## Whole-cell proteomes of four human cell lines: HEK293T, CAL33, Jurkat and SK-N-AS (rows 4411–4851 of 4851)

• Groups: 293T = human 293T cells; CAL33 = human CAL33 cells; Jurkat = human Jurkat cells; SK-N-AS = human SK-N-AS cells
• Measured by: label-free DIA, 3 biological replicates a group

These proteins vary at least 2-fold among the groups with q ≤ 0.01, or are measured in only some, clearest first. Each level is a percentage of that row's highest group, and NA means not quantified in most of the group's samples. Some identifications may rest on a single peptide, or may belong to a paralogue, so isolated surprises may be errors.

| Gene | 293T | CAL33 | Jurkat | SK-N-AS |
| --- | --- | --- | --- | --- |
| PRDM2 | 32 | 82 | 100 | 62 |
| DHRS4 | 50 | 61 | 100 | 46 |
| BICRA | 100 | 78 | 46 | 96 |
| SH3RF3 | 69 | 100 | 42 | 89 |
| PAN3 | 69 | 69 | 100 | 46 |
| TRMU | 100 | 47 | 50 | 55 |
| PALB2 | 32 | 88 | 100 | 39 |
| METAP1D | 100 | 52 | 53 | 35 |
| RLIM | 100 | 54 | 84 | 41 |
| EIF4EBP1 | 83 | 61 | 45 | 100 |
| DHX35 | 52 | 100 | 80 | 46 |
| NDUFB8 | 71 | 100 | 49 | 60 |
| SSBP4 | 46 | 71 | 100 | 90 |
| GOLT1B | 38 | 52 | 44 | 100 |
| APOOL | 48 | 53 | 53 | 100 |
| UVRAG | 57 | 49 | 100 | 45 |
| PHAF1 | 100 | 30 | 50 | 41 |
| MRPL40 | 100 | 78 | 44 | 67 |
| CYB5B | 49 | 100 | 89 | 78 |
| ZNF131 | 52 | 43 | 100 | 59 |
| FAAP100 | 100 | 73 | 44 | 54 |
| TRPC4AP | 45 | 100 | 96 | 96 |
| ISCA1 | 69 | 100 | 40 | 95 |
| METTL14 | 60 | 48 | 57 | 100 |
| MBD1 | 48 | 48 | 100 | 70 |
| SUCLG2 | 63 | 46 | 76 | 100 |
| RNF220 | 100 | 77 | 69 | 46 |
| NUBPL | 56 | 100 | 37 | 76 |
| SNUPN | 67 | 47 | 100 | 66 |
| FAM200C | 100 | 67 | 61 | 35 |
| TRIB3 | NA | 100 | 37 | NA |
| UTP6 | 100 | 67 | 69 | 49 |
| PER1 | 91 | 61 | 100 | 38 |
| TANK | 50 | 66 | 48 | 100 |
| SYVN1 | 44 | 56 | 59 | 100 |
| TMA16 | 78 | 49 | 100 | 90 |
| TUBGCP6 | 72 | 75 | 100 | 45 |
| GADD45GIP1 | 72 | 100 | 45 | 64 |
| EBF3 | 100 | 83 | 30 | 73 |
| METTL18 | 100 | 46 | 99 | 77 |
| VPS8 | 48 | 74 | 100 | 62 |
| ORMDL2 | 58 | 90 | 45 | 100 |
| IP6K1 | 86 | 47 | 100 | 49 |
| FBXW2 | 41 | 100 | 28 | 64 |
| ELP5 | 80 | 47 | 100 | 61 |
| RDH11 | 50 | 100 | 69 | 52 |
| RPS29 | 100 | 28 | 67 | 57 |
| RAD17 | 57 | 43 | 100 | 70 |
| HLCS | 100 | 56 | 47 | 63 |
| FBXO4 | 43 | 30 | 100 | 34 |
| FEZ2 | 100 | 36 | 32 | 48 |
| SPOP | 100 | 40 | 58 | 46 |
| B3GALNT2 | 43 | 43 | 30 | 100 |
| PTPN3 | 35 | 100 | NA | 33 |
| NQO2 | 59 | 49 | 100 | 88 |
| ACTG1 | 50 | 100 | 72 | 76 |
| PRTFDC1 | 36 | NA | NA | 100 |
| ZNF362 | 81 | 41 | 100 | 58 |
| RUBCN | 33 | 33 | 100 | 29 |
| SETDB1 | 100 | 57 | 47 | 90 |
| UROD | 76 | 56 | 49 | 100 |
| C2orf76 | 100 | 42 | 81 | 67 |
| PPP1R15B | 61 | 29 | 43 | 100 |
| PHACTR2 | 53 | 100 | 36 | NA |
| TMEM138 | 37 | 68 | 34 | 100 |
| UBE2G1 | 88 | 99 | 100 | 50 |
| GJA1 | 71 | 100 | 40 | 56 |
| YIPF3 | 45 | 85 | 47 | 100 |
| MED27 | 81 | 68 | 100 | 48 |
| RAB3D | 42 | 100 | 47 | 52 |
| CFAP410 | 55 | 32 | 90 | 100 |
| CEP120 | 57 | 36 | 100 | 46 |
| RETSAT | 72 | 100 | 44 | 72 |
| SPINDOC | 100 | 48 | 100 | 85 |
| TTC17 | 44 | 75 | 49 | 100 |
| POLD3 | 100 | 96 | 97 | 50 |
| REPIN1 | 60 | 45 | 70 | 100 |
| VAMP3 | 60 | 100 | 45 | 55 |
| C15orf40 | 88 | 45 | 63 | 100 |
| PDCD7 | 52 | 41 | 100 | 52 |
| SLC25A40 | 39 | 92 | 100 | 86 |
| NET1 | 100 | 70 | 97 | 39 |
| TSR2 | 100 | 54 | 49 | 41 |
| LMTK2 | 34 | 41 | 37 | 100 |
| SS18L1 | 46 | 48 | 100 | 56 |
| FTH1 | 49 | 88 | 86 | 100 |
| PPM1H | 35 | NA | 100 | NA |
| FIS1 | 45 | 58 | 61 | 100 |
| CEP78 | 91 | 58 | 100 | 46 |
| CCDC12 | 83 | 46 | 100 | 69 |
| ZNF787 | 56 | 72 | 48 | 100 |
| ASMTL | 50 | 54 | 100 | 57 |
| NEK1 | 49 | 39 | 59 | 100 |
| SLC25A30 | 100 | 56 | 48 | 31 |
| SYK | 31 | 100 | 72 | 65 |
| CMIP | 40 | 100 | 75 | 32 |
| SESN1 | 100 | 51 | 71 | 40 |
| PPP3CB | 71 | 45 | 100 | 78 |
| MRPL41 | 77 | 100 | 46 | 83 |
| PTPN14 | 49 | 98 | NA | 100 |
| TYW5 | 78 | 100 | 48 | 92 |
| APC | 100 | 74 | 43 | 64 |
| PLPP1 | 41 | 100 | 63 | 73 |
| DCAF12 | 65 | 45 | 100 | 52 |
| TMEM161A | 100 | 62 | 80 | 44 |
| RNASEH1 | 40 | 52 | 100 | 61 |
| AEBP2 | 66 | 62 | 100 | 32 |
| C18orf21 | 100 | 45 | 55 | 51 |
| KDM6A | 100 | 68 | 72 | 40 |
| PARP2 | 100 | 49 | 55 | 60 |
| PHF5A | 68 | 67 | 100 | 49 |
| FAM50B | 92 | 42 | 100 | 50 |
| SCAMP2 | 80 | 100 | 73 | 48 |
| BPGM | 100 | 49 | 44 | 66 |
| RAB32 | 43 | 100 | NA | 45 |
| TOMM5 | 75 | 100 | 79 | 46 |
| USP40 | 54 | 100 | 39 | 83 |
| PEX14 | 97 | 100 | 75 | 48 |
| MTFR2 | 60 | 68 | 100 | 42 |
| PHF20L1 | 45 | 41 | 100 | 65 |
| SSBP1 | 73 | 49 | 55 | 100 |
| C6orf89 | 39 | 46 | 38 | 100 |
| PI4K2B | 46 | 100 | 93 | 80 |
| PARP9 | 42 | 100 | 42 | 54 |
| CASP9 | 76 | 32 | 51 | 100 |
| RTN1 | 100 | NA | NA | 42 |
| CENPQ | 90 | 36 | 100 | 31 |
| BRMS1 | 42 | 46 | 100 | 50 |
| ARB2A | 47 | 53 | 100 | 98 |
| SSNA1 | 84 | 67 | 100 | 45 |
| RAB28 | 33 | 100 | 55 | 76 |
| DEDD | 92 | 100 | 32 | 91 |
| OSMR | NA | 33 | NA | 100 |
| ENOSF1 | 45 | 67 | 100 | 68 |
| SMIM7 | 44 | 80 | 100 | 92 |
| DNAJC6 | 80 | NA | 42 | 100 |
| CEP135 | 100 | 51 | 75 | 47 |
| EIF4EBP2 | 100 | 56 | 78 | 50 |
| CHCHD2 | 77 | 100 | 91 | 41 |
| TRAPPC10 | 47 | 84 | 100 | 92 |
| CFAP45 | 100 | 69 | 63 | 34 |
| GPR180 | 100 | 41 | 45 | 41 |
| STARD7 | 100 | 57 | 42 | 49 |
| ALKBH4 | 100 | 67 | 45 | 76 |
| GABPB1 | 62 | 49 | 100 | 60 |
| RNF4 | 61 | 79 | 100 | 48 |
| HPS3 | 51 | 100 | 48 | 77 |
| SP3 | 46 | 87 | 100 | 61 |
| TTC39C | 48 | 100 | 64 | 43 |
| CLUAP1 | 100 | 54 | 36 | 33 |
| ATP5IF1 | 100 | 68 | 60 | 44 |
| ENDOG | 72 | 100 | 56 | 42 |
| TUSC2 | 88 | 70 | 100 | 45 |
| FBXO30 | 100 | 65 | 47 | 57 |
| ZNF451 | 44 | 70 | 100 | 65 |
| MRPL52 | 96 | 100 | 44 | 75 |
| TFAP4 | 64 | 100 | 100 | 49 |
| COL28A1 | 68 | 100 | 44 | 64 |
| ZNF691 | 81 | 31 | 100 | 51 |
| H1-1 | 94 | 72 | 100 | 43 |
| PRR14 | 78 | 56 | 39 | 100 |
| LIN37 | 100 | 48 | 98 | 70 |
| TPM2 | 44 | 79 | 100 | 81 |
| JPT1 | 45 | 62 | 48 | 100 |
| MRPL12 | 98 | 75 | 50 | 100 |
| PRR14L | 100 | 46 | 61 | 60 |
| PPP2R3A | 36 | 100 | NA | 42 |
| TACO1 | 100 | 60 | 47 | 79 |
| ARHGAP22 | 100 | NA | NA | 34 |
| PPP1R14B | 42 | 44 | 45 | 100 |
| MYH11 | 68 | 100 | 65 | 44 |
| PIK3C2B | 38 | 39 | 100 | 73 |
| HOXB7 | 34 | NA | 100 | NA |
| PITPNC1 | 78 | 33 | 64 | 100 |
| NAGPA | 43 | 70 | 48 | 100 |
| PLGRKT | 45 | 80 | 100 | 59 |
| MTIF2 | 100 | 78 | 46 | 82 |
| MYO10 | 47 | 100 | 45 | 48 |
| THG1L | 64 | 85 | 50 | 100 |
| TPGS1 | 70 | 42 | 100 | 74 |
| UBE3B | 36 | 49 | 78 | 100 |
| CAMKK2 | 67 | 44 | 100 | 47 |
| CAMKK1 | 100 | 72 | 43 | 53 |
| VMA22 | 48 | 100 | 72 | 51 |
| PTP4A2 | 89 | 48 | 100 | 70 |
| CYC1 | 76 | 100 | 49 | 74 |
| CCDC83 | 96 | 100 | 89 | 48 |
| RSAD1 | 78 | 38 | 100 | 59 |
| CARMIL2 | 76 | 36 | 100 | 40 |
| SAMD4A | 33 | 74 | NA | 100 |
| SZT2 | 43 | 95 | 45 | 100 |
| NFYA | 44 | 49 | 100 | 66 |
| AP5B1 | 47 | 39 | 100 | 38 |
| LOXL2 | NA | 40 | NA | 100 |
| DENR | 97 | 49 | 86 | 100 |
| POP5 | 99 | 44 | 100 | 39 |
| DAPK1 | 100 | 78 | 39 | 93 |
| STX17 | 49 | 60 | 100 | 76 |
| USP6NL | 45 | 61 | 49 | 100 |
| TMEM184C | 48 | 60 | 35 | 100 |
| DMXL2 | 73 | 44 | 100 | 86 |
| ACD | 62 | 73 | 100 | 42 |
| HMG20A | 84 | 70 | 100 | 50 |
| ZNF135 | 62 | 100 | 60 | 47 |
| CASTOR1 | 55 | 56 | 100 | 35 |
| NEXN | 81 | 100 | NA | 41 |
| RBM41 | 100 | 53 | 45 | 56 |
| KDM4A | 100 | 53 | 90 | 48 |
| COPS9 | 100 | 46 | 46 | 38 |
| DESI2 | 100 | 43 | 47 | 61 |
| NEURL4 | 100 | 77 | 69 | 43 |
| ANKMY2 | 49 | 100 | 77 | 58 |
| SCAND1 | 97 | 100 | 36 | 39 |
| RNPEPL1 | 100 | 80 | 75 | 37 |
| ATG12 | 44 | 55 | 50 | 100 |
| ZDHHC6 | 34 | 100 | 54 | 53 |
| ELOVL4 | 66 | 60 | 100 | 45 |
| MTCL1 | 41 | 100 | 61 | 75 |
| GMEB2 | 66 | 100 | 70 | 50 |
| POLR3K | 100 | 57 | 40 | 41 |
| DMAC2L | 37 | 100 | 70 | 63 |
| PPP1R14A | 100 | NA | NA | 33 |
| PLA2G15 | 71 | 46 | 100 | 85 |
| DENND11 | 100 | 38 | 64 | 44 |
| TTC13 | 93 | 72 | 49 | 100 |
| MARF1 | 48 | 75 | 100 | 74 |
| BNIP1 | 93 | 48 | 100 | 90 |
| CDIN1 | 49 | 93 | 100 | 83 |
| LRR1 | 57 | 54 | 100 | 47 |
| PIMREG | 100 | 38 | 45 | 43 |
| ATM | 76 | 63 | 43 | 100 |
| ZCCHC17 | 100 | 57 | 49 | 58 |
| GJB3 | 76 | 69 | 100 | 38 |
| C1orf174 | 62 | 86 | 100 | 45 |
| DYNLL2 | 43 | 100 | 65 | 81 |
| SSX2IP | 96 | 51 | 41 | 100 |
| ZHX1-C8orf76/C8orf76 | 48 | 39 | 100 | 53 |
| GALNS | 85 | 90 | 100 | 45 |
| CNOT6L | 50 | 51 | 100 | 54 |
| PMS2 | 34 | 45 | 100 | 53 |
| CSPP1 | 76 | 73 | 100 | 36 |
| CASC3 | 100 | 48 | 98 | 81 |
| ANTXR2 | 53 | 44 | 51 | 100 |
| HAUS2 | 100 | 44 | 92 | 64 |
| PCDHGC3 | NA | 41 | NA | 100 |
| SOS1 | 90 | 79 | 43 | 100 |
| NR0B1 | 50 | 70 | 44 | 100 |
| CLPP | 63 | 54 | 100 | 49 |
| GATAD1 | 82 | 100 | 46 | 65 |
| RBMX2 | 100 | 42 | 92 | 51 |
| ADNP2 | 78 | 50 | 100 | 74 |
| ZFYVE9 | 100 | 95 | 41 | 68 |
| BCHE | 39 | 83 | 52 | 100 |
| ACAD10 | 45 | 100 | 84 | 83 |
| POC1A | 38 | 41 | 100 | 50 |
| MRPL42 | 100 | 88 | 47 | 80 |
| CHSY1 | 36 | 43 | 38 | 100 |
| WNK3 | 100 | NA | NA | 48 |
| CYBA | 100 | 43 | 68 | NA |
| LRCH1 | 48 | 84 | 47 | 100 |
| GSTZ1 | 77 | 50 | 80 | 100 |
| KDELR1 | 100 | 99 | 43 | 84 |
| NFATC2IP | 78 | 100 | 49 | 53 |
| DNAJC25 | 96 | 100 | 75 | 44 |
| MSL1 | 50 | 83 | 100 | 67 |
| ATG2A | 100 | 39 | 41 | 71 |
| GPS2 | 84 | 73 | 100 | 39 |
| CLIP4 | 36 | 100 | 72 | NA |
| ATF7IP | 74 | 100 | 41 | 81 |
| MAPK1IP1L | 73 | 55 | 46 | 100 |
| NR2C1 | 100 | 49 | 87 | 49 |
| UPK3BL1/UPK3BL2 | 44 | 100 | NA | NA |
| FCGRT | 41 | NA | 88 | 100 |
| ULBP3 | 99 | 100 | 36 | NA |
| BLTP3B | 95 | 37 | 57 | 100 |
| NUFIP1 | 100 | 45 | 65 | 81 |
| ZCCHC9 | 100 | 65 | 68 | 47 |
| COX5A | 92 | 94 | 100 | 50 |
| PGGHG | 39 | 54 | 100 | NA |
| NGRN | 100 | 66 | 49 | 70 |
| AMZ2 | 87 | 36 | 100 | 40 |
| TTC12 | 100 | 39 | NA | 52 |
| NUDT4B/NUDT4 | 52 | 84 | 44 | 100 |
| GPR89A/GPR89B | 82 | 100 | 42 | 84 |
| KHNYN | 58 | 80 | 47 | 100 |
| ARL6IP6 | 48 | 58 | 100 | 87 |
| MRPL57 | 75 | 100 | 48 | 54 |
| MNX1 | 100 | 45 | 87 | NA |
| CREG1 | 59 | 100 | 75 | 48 |
| R3HDM4 | 46 | 59 | 83 | 100 |
| PABIR1 | 100 | 61 | 49 | 46 |
| PHLDB1 | 50 | 100 | 40 | 55 |
| ZNF609 | 45 | 65 | 59 | 100 |
| LYRM2 | 100 | 49 | 74 | 89 |
| SUPT3H | 100 | 41 | 61 | 47 |
| CCNL2 | 69 | 43 | 100 | 77 |
| MEX3D | 61 | 44 | 53 | 100 |
| PIGG | 99 | 67 | 47 | 100 |
| UBOX5 | 62 | 100 | 41 | 62 |
| CDIPT | 100 | 98 | 47 | 54 |
| MED26 | 86 | 70 | 100 | 50 |
| RBM4B | 100 | 50 | 48 | 72 |
| LOC122394732 | NA | NA | 100 | 35 |
| IFT80 | 66 | 100 | 46 | 41 |
| DGCR6/DGCR6L | 100 | 62 | 72 | 44 |
| MLLT10 | 97 | 48 | 100 | 62 |
| TRIQK | NA | NA | 45 | 100 |
| RTN3 | 63 | 46 | 74 | 100 |
| OR5BS1 | NA | 43 | NA | 100 |
| HELB | 100 | 72 | 45 | 81 |
| ZNF672 | 70 | 96 | 44 | 100 |
| USF1 | 72 | 96 | 100 | 46 |
| BORCS6 | 69 | 64 | 100 | 48 |
| IRAG2 | 100 | 41 | 73 | 76 |
| NRIP1 | 40 | 100 | NA | NA |
| CEP63 | 39 | 44 | 100 | 43 |
| C6orf136 | 40 | 100 | 77 | 56 |
| CDAN1 | 47 | 86 | 100 | 84 |
| ZFYVE1 | 46 | 53 | 100 | 93 |
| CBX6 | 90 | 100 | 49 | NA |
| LIN9 | 100 | 48 | 74 | 58 |
| TMEM120A | 42 | 65 | 59 | 100 |
| SLC27A2 | 48 | NA | 100 | NA |
| ALG11 | 63 | 57 | 47 | 100 |
| ID3 | 44 | 55 | 100 | 68 |
| PTOV1 | 100 | 61 | 54 | 49 |
| NFKBIE | 100 | 53 | 100 | 47 |
| PACS2 | 100 | 71 | 49 | 97 |
| PTRHD1 | 100 | 47 | 68 | 72 |
| B4GALT3 | 100 | 49 | 42 | 78 |
| ANGEL2 | 100 | 39 | 83 | 98 |
| MCRIP2 | 74 | 100 | 50 | 59 |
| ENO3 | 70 | 100 | 42 | 92 |
| TRAF3IP1 | 100 | 62 | 46 | 43 |
| SNX14 | 46 | 100 | 40 | 67 |
| SUPT4H1 | 100 | 46 | 66 | 72 |
| FAM161A | 57 | 39 | 100 | 57 |
| LYRM4 | 51 | 100 | 47 | 62 |
| KATNBL1 | 45 | 96 | 100 | 82 |
| SDHAF2 | 78 | 96 | 100 | 44 |
| PAXIP1 | 100 | 49 | 91 | 70 |
| AP4S1 | 46 | 100 | 65 | 98 |
| FZR1 | 51 | 100 | 55 | 45 |
| EMC9 | 79 | 45 | 80 | 100 |
| TSEN15 | 75 | 100 | 49 | 98 |
| FKBPL | 100 | 94 | 67 | 44 |
| MYO9A | 100 | 52 | 45 | 81 |
| OGDHL | 47 | NA | 50 | 100 |
| MTARC2 | 100 | NA | NA | 40 |
| CFAP298 | 100 | 53 | 49 | 73 |
| STARD10 | 85 | 100 | 42 | NA |
| GTPBP6 | 100 | 83 | 50 | 70 |
| PDZD8 | 100 | 69 | 43 | 49 |
| GDAP2 | 47 | 74 | 64 | 100 |
| TMT1B | 100 | NA | NA | 44 |
| DCBLD1 | 42 | 100 | NA | 48 |
| NNMT | 72 | 64 | 43 | 100 |
| DTNB | 100 | 56 | 48 | NA |
| FAT1 | 57 | 72 | 100 | 42 |
| ING4 | 44 | 45 | 100 | 51 |
| B4GALT6 | 77 | 100 | 70 | 48 |
| ZNF507 | 100 | 47 | 79 | 65 |
| ING1 | 48 | 56 | 100 | 58 |
| WWC3 | NA | NA | 42 | 100 |
| MMGT1 | 100 | 56 | 58 | 46 |
| RBPMS2 | 50 | NA | NA | 100 |
| GTPBP2 | 70 | 57 | 46 | 100 |
| SYTL4 | 53 | NA | NA | 100 |
| ZFAND3 | 42 | 100 | 83 | 66 |
| PLEKHG2 | 50 | 42 | 48 | 100 |
| BARD1 | 91 | 87 | 100 | 43 |
| SFT2D3 | 67 | 48 | 68 | 100 |
| SP1 | 61 | 66 | 100 | 50 |
| THEM4 | 100 | 43 | NA | 83 |
| ZNF280D | 50 | 51 | 95 | 100 |
| MFSD5 | 46 | 95 | 62 | 100 |
| ORC6 | 100 | 73 | 96 | 48 |
| ORAI1 | NA | NA | 100 | 43 |
| TNFRSF21 | NA | 100 | NA | 44 |
| TMBIM6 | 47 | 100 | 51 | 66 |
| NDUFB1 | 64 | 100 | 49 | 72 |
| RNF141 | 100 | 70 | 60 | 43 |
| KATNAL1 | 96 | 46 | 73 | 100 |
| KLF16 | 65 | 100 | 43 | 61 |
| ACOT11 | NA | 100 | NA | 46 |
| NIN | 86 | 100 | 46 | 60 |
| PRADC1 | 53 | 48 | 100 | 97 |
| SPRYD3 | 72 | 100 | 44 | 53 |
| N4BP2 | 62 | 50 | 100 | 43 |
| PANK3 | 100 | 47 | 80 | 44 |
| SDC2 | 100 | NA | NA | 49 |
| RNF123 | 77 | 46 | 100 | 84 |
| SEPHS2 | 100 | 59 | 48 | 58 |
| TTC31 | 86 | 44 | 71 | 100 |
| MAP9 | 100 | 49 | 49 | 99 |
| ALMS1 | 100 | 46 | 96 | 78 |
| PHLDB3 | 47 | 100 | 66 | NA |
| KLHL13 | 91 | 91 | 45 | 100 |
| MACO1 | 60 | 100 | 50 | 70 |
| SLC35F6 | 48 | 100 | 52 | 53 |
| ATXN1L | 45 | 87 | 55 | 100 |
| TSPAN9 | 53 | 86 | NA | 100 |
| MB21D2 | 48 | 100 | 61 | 86 |
| ADGRG6 | NA | 47 | NA | 100 |
| CDK17 | 100 | 49 | 63 | 62 |
| E2F7 | 71 | 49 | 100 | 60 |
| LETMD1 | 57 | 100 | 49 | 47 |
| TM2D3 | 100 | 45 | 53 | 53 |
| ZBTB40 | 100 | 47 | 88 | 51 |
| SREK1IP1 | 100 | 75 | 49 | 56 |
| MAPRE3 | 67 | 99 | 48 | 100 |
| DENND4A | 100 | 46 | 70 | 66 |
| KPTN | 49 | 58 | 100 | 57 |
| ODF2 | 100 | 56 | 75 | 48 |
| SLC41A3 | 48 | 69 | 100 | 62 |
| MFSD14B | NA | 100 | NA | 48 |
| SNCA | 100 | 79 | NA | 41 |
| CA8 | 100 | 58 | 81 | NA |
| NETO2 | 50 | NA | 100 | 60 |
| UXS1 | 49 | 100 | 78 | 91 |
| LNX2 | 52 | 100 | 49 | 54 |
| H1-3 | 35 | 54 | 100 | NA |
| GALC | 40 | NA | NA | 100 |
| ASTN2 | 74 | 100 | NA | 48 |
| FAM199X | 40 | 100 | NA | NA |
| CYB561 | NA | 70 | NA | 100 |
| GPX8 | 100 | 72 | NA | 53 |
| PPIC | 77 | 87 | NA | 100 |
| THY1 | NA | NA | 85 | 100 |
| MAL2 | NA | 100 | NA | NA |
| MGP | NA | NA | NA | 100 |
| GNG8 | NA | NA | NA | 100 |
| ALOX5AP | NA | NA | 100 | NA |
| ARMCX2 | NA | NA | NA | 100 |
| SELPLG | NA | NA | 100 | NA |
| TMEM40 | NA | 100 | NA | NA |
| FXYD3 | NA | 100 | NA | NA |
| PTPRCAP | NA | NA | 100 | NA |
| SIT1 | NA | NA | 100 | NA |
| HEPACAM | NA | NA | 100 | NA |
| FAM167A | NA | NA | NA | 100 |